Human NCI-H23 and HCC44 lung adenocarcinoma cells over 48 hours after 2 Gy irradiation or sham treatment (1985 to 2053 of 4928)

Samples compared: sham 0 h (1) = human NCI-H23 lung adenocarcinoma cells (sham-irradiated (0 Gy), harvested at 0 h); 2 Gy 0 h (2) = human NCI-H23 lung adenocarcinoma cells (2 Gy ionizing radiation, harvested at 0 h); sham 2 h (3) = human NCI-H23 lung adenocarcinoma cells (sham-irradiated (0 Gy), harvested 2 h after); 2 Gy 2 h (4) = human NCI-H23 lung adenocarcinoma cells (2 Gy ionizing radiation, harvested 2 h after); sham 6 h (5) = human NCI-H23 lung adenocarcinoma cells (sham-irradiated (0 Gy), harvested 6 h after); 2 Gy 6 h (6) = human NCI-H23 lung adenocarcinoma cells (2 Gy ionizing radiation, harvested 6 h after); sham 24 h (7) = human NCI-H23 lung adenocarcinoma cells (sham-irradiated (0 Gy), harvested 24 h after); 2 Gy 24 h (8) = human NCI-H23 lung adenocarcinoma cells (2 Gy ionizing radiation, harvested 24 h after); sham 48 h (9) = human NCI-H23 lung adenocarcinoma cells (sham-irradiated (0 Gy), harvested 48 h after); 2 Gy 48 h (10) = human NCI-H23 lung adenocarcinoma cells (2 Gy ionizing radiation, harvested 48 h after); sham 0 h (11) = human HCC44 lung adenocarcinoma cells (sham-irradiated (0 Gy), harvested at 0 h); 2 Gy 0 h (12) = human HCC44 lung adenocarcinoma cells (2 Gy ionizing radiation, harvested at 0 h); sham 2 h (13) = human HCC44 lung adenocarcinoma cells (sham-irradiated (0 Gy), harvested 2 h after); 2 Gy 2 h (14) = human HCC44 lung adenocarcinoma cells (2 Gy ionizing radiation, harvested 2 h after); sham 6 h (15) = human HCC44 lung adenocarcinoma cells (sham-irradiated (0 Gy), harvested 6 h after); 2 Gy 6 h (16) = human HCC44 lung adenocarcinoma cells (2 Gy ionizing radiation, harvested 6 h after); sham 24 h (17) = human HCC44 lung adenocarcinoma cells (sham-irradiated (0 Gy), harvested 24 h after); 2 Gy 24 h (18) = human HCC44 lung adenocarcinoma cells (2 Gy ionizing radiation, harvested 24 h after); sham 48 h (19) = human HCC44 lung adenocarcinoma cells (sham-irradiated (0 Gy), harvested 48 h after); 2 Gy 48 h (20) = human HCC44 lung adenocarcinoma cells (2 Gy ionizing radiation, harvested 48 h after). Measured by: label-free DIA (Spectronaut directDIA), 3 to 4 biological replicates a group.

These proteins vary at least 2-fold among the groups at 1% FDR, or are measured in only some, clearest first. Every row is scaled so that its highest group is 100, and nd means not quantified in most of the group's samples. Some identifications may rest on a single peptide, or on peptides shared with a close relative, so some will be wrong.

Gene	Protein	sham 0 h (1)	2 Gy 0 h (2)	sham 2 h (3)	2 Gy 2 h (4)	sham 6 h (5)	2 Gy 6 h (6)	sham 24 h (7)	2 Gy 24 h (8)	sham 48 h (9)	2 Gy 48 h (10)	sham 0 h (11)	2 Gy 0 h (12)	sham 2 h (13)	2 Gy 2 h (14)	sham 6 h (15)	2 Gy 6 h (16)	sham 24 h (17)	2 Gy 24 h (18)	sham 48 h (19)	2 Gy 48 h (20)
MAP3K20	Mitogen-activated protein kinase kinase kinase 20	47	43	53	54	56	61	64	73	100	94	40	35	38	42	36	39	36	37	35	30
GBF1	Golgi-specific brefeldin A-resistance guanine nucleotide exchange factor 1	33	33	45	49	36	45	46	50	50	49	83	69	100	76	86	86	100	85	92	78
GGT7	Glutathione hydrolase 7	33	44	34	33	32	38	36	38	51	44	73	61	71	64	76	76	81	81	100	100
EIF4G2	Eukaryotic translation initiation factor 4 gamma 2	55	59	60	70	60	60	50	53	45	51	90	98	100	94	99	100	79	79	70	72
PUSL1	tRNA pseudouridine synthase-like 1	19	27	21	28	26	18	25	20	20	24	67	64	83	100	60	70	72	78	68	76
EWSR1	RNA-binding protein EWS	57	45	59	48	46	46	49	40	36	31	100	88	81	91	92	92	73	93	71	64
LATS1	Serine/threonine-protein kinase LATS1	87	85	90	96	97	100	90	98	91	92	43	46	55	55	50	56	42	42	36	44
PTGR1	Prostaglandin reductase 1	24	24	36	36	26	36	37	40	51	47	61	56	58	51	61	64	100	61	72	54
FAM210A	Protein FAM210A	50	58	42	46	51	41	40	39	46	40	77	95	80	86	87	89	83	87	83	100
CMC1	COX assembly mitochondrial protein homolog	23	36	31	22	22	20	28	23	29	27	59	67	51	61	55	47	48	49	100	63
SELENOO	Protein adenylyltransferase SelO, mitochondrial	49	41	37	57	44	39	43	45	43	44	90	92	100	92	92	98	88	80	65	77
RPS6KB1	Ribosomal protein S6 kinase beta-1	57	52	61	75	58	60	73	82	100	96	37	37	40	31	29	25	46	34	39	44
TRAPPC10	Trafficking protein particle complex subunit 10	77	81	74	88	83	81	86	86	97	100	33	35	49	49	42	48	48	46	47	53
RAI14	Ankycorbin	35	38	35	36	32	36	38	38	35	30	85	74	62	64	78	63	53	74	100	97
HSD17B12	Very-long-chain 3-oxoacyl-CoA reductase	49	51	44	46	47	43	42	46	50	50	100	93	85	87	82	90	77	87	91	96
ECE1	Endothelin-converting enzyme 1	37	51	37	37	36	36	38	35	38	40	97	100	83	89	91	83	77	77	82	67
PPIL4	Peptidyl-prolyl cis-trans isomerase-like 4	54	52	89	72	75	84	98	100	78	93	26	27	55	51	37	45	48	39	39	35
RAD54L	DNA repair and recombination protein RAD54-like	98	100	88	92	82	97	96	93	69	82	26	47	37	63	41	44	23	43	nd	31
ATG3	Ubiquitin-like-conjugating enzyme ATG3	59	65	90	77	63	76	82	81	93	100	35	41	29	33	32	32	40	29	32	26
RPL38	Large ribosomal subunit protein eL38	46	42	67	64	56	57	56	55	53	61	89	95	93	79	100	98	75	82	83	75
LYRM1	LYR motif-containing protein 1	39	49	35	48	52	36	37	39	42	26	61	83	59	52	61	63	71	75	95	100
TUT7	Terminal uridylyltransferase 7	40	36	39	47	40	44	43	51	56	61	78	90	100	77	79	83	66	68	52	67
ACAD10	Acyl-CoA dehydrogenase family member 10	90	83	55	67	85	67	71	75	100	79	33	35	36	43	33	36	42	45	39	57
CAPZA2	F-actin-capping protein subunit alpha-2	64	66	81	76	72	84	86	96	100	95	37	42	44	40	43	44	48	40	47	43
PIKFYVE	1-phosphatidylinositol 3-phosphate 5-kinase	60	60	78	72	65	66	73	77	94	100	52	9	70	57	53	61	59	52	52	59
HEMK2	Methyltransferase HEMK2	72	65	84	100	79	85	90	91	82	95	27	31	30	32	38	36	42	20	27	nd
SLC36A1	Proton-coupled amino acid transporter 1	29	59	25	22	14	13	17	21	20	13	85	75	83	84	60	100	62	65	59	60
DGLUCY	D-glutamate cyclase, mitochondrial	13	17	14	13	14	20	11	12	19	36	47	40	51	54	47	46	55	72	72	100
AJUBA	LIM domain-containing protein ajuba	95	86	96	90	83	100	94	93	86	73	33	41	32	34	41	35	53	42	46	42
PTDSS1	Phosphatidylserine synthase 1	48	40	36	47	50	36	35	37	36	30	100	83	93	77	76	76	74	95	62	94
ZXDC	Zinc finger protein ZXDC	73	66	56	50	79	75	63	80	100	48	17	17	24	31	38	27	nd	31	34	26
HMOX2	Heme oxygenase 2	49	55	48	44	46	43	41	37	43	51	89	94	81	87	91	93	80	78	100	82
RHBDD1	Rhomboid-related protein 4	100	95	68	69	95	65	80	64	76	68	68	66	54	57	43	52	33	42	34	30
TRAF3IP2	E3 ubiquitin ligase TRAF3IP2	nd	nd	nd	nd	nd	nd	nd	nd	22	nd	58	54	100	87	74	72	84	51	69	79
NCAPG	Condensin complex subunit 3	74	74	90	82	83	88	91	98	96	100	41	41	56	49	47	51	50	52	50	50
GDPGP1	GDP-D-glucose phosphorylase 1	69	61	87	76	55	76	81	97	74	100	9	nd	nd	nd	23	nd	24	nd	nd	nd
TRIM56	E3 ubiquitin-protein ligase TRIM56	53	46	65	64	58	58	59	53	50	50	87	94	98	94	98	100	86	96	92	96
TSNAX	Translin-associated protein X	49	49	74	58	51	86	76	80	87	100	26	23	37	35	35	33	43	33	44	32
NEDD8-MDP1	NEDD8-MDP1 readthrough	59	66	71	58	62	74	73	84	100	92	32	37	28	31	37	30	42	25	37	32
COPS5	COP9 signalosome complex subunit 5	63	61	76	72	73	83	80	93	100	89	40	39	40	41	43	41	49	36	45	37
FAM118B	Protein FAM118B	63	55	87	85	63	87	75	84	85	100	29	34	37	29	38	27	36	22	24	22
ICE1	Little elongation complex subunit 1	40	29	40	54	34	30	35	31	26	41	94	97	72	72	100	73	73	91	91	87
ADD3	Gamma-adducin	38	38	47	39	42	47	63	60	76	74	39	38	45	49	52	47	82	74	100	96
TCF3	Transcription factor E2-alpha	46	44	62	44	58	46	47	39	34	34	55	70	76	78	80	75	83	74	100	69
RNF25	E3 ubiquitin-protein ligase RNF25	80	89	97	99	94	98	97	100	98	98	44	50	54	53	54	58	48	42	51	46
MKLN1	Muskelin	69	70	85	86	71	86	88	99	88	100	36	37	49	43	40	38	45	32	35	34
SLC52A2	Solute carrier family 52, riboflavin transporter, member 2	85	100	79	78	90	76	73	72	63	57	41	43	38	43	39	43	37	35	42	40
PGAM1	Phosphoglycerate mutase 1	57	65	87	74	70	87	91	100	95	95	28	27	33	27	29	30	50	34	39	29
PAXX	Protein PAXX	49	43	71	46	43	54	59	64	74	100	36	39	20	22	28	23	34	18	37	18
DAD1	Dolichyl-diphosphooligosaccharide--protein glycosyltransferase subunit DAD1	62	60	52	54	61	50	45	45	45	41	96	93	77	84	86	88	77	83	88	100
RAB32	Ras-related protein Rab-32	49	52	46	55	54	45	45	47	50	50	100	94	98	96	95	93	78	95	90	97
PRR11	Proline-rich protein 11	59	52	51	61	62	65	50	72	27	38	71	67	72	80	58	100	42	59	45	50
GFM2	Ribosome-releasing factor 2, mitochondrial	50	47	35	41	43	38	36	38	46	40	62	64	59	65	63	62	68	78	89	100
FNTA	Protein farnesyltransferase/geranylgeranyltransferase type-1 subunit alpha	62	60	87	79	71	88	97	100	89	96	29	23	35	26	33	28	42	26	33	27
ACSS1	Acetyl-coenzyme A synthetase 2-like, mitochondrial	75	78	94	59	91	85	75	85	69	100	nd	nd	nd	21	nd	18	nd	19	20	22
GTPBP3	5-taurinomethyluridine-[tRNA] synthase subunit GTPB3, mitochondrial	100	96	64	72	91	76	63	69	75	63	46	44	35	44	39	39	35	39	37	46
LUM	Lumican	22	40	38	28	31	32	27	14	10	18	100	79	66	59	76	72	36	52	34	34
NASP	Nuclear autoantigenic sperm protein	49	52	77	59	52	82	74	88	83	100	23	22	28	30	31	27	52	27	43	25
ETFA	Electron transfer flavoprotein subunit alpha, mitochondrial	57	47	39	43	43	42	36	38	43	38	92	80	71	81	78	75	77	89	99	100
SIL1	Nucleotide exchange factor SIL1	42	45	35	42	45	41	38	44	59	54	100	85	76	85	81	88	75	81	84	82
APAF1	Apoptotic protease-activating factor 1	64	69	67	83	65	73	75	91	87	100	nd	nd	52	61	nd	31	58	39	56	51
PLOD1	Procollagen-lysine,2-oxoglutarate 5-dioxygenase 1	51	53	42	42	48	43	44	42	43	42	100	92	83	79	78	86	80	88	78	92
PIGB	GPI alpha-1,2-mannosyltransferase 3	30	21	21	21	11	21	25	24	14	21	69	100	63	65	44	67	63	59	38	67
GSTO1	Glutathione S-transferase omega-1	52	54	71	72	60	75	74	90	99	100	34	34	28	32	34	33	48	30	36	27
ENGASE	Cytosolic endo-beta-N-acetylglucosaminidase	34	35	36	45	43	31	30	36	37	28	98	81	97	100	95	92	70	80	62	71
XAGE1A	X antigen family member 1	100	77	94	71	83	82	70	72	50	44	nd	nd	25	30	26	27	27	21	24	15
DMAC2L	ATP synthase subunit s, mitochondrial	59	58	40	46	51	44	41	40	44	38	84	83	72	80	79	76	77	90	92	100
TNPO3	Transportin-3	73	72	74	77	72	79	82	88	100	78	42	43	45	43	38	40	51	44	42	44
ZNF584	Zinc finger protein 584	23	13	nd	nd	29	12	nd	30	37	26	70	100	71	79	90	74	53	75	80	69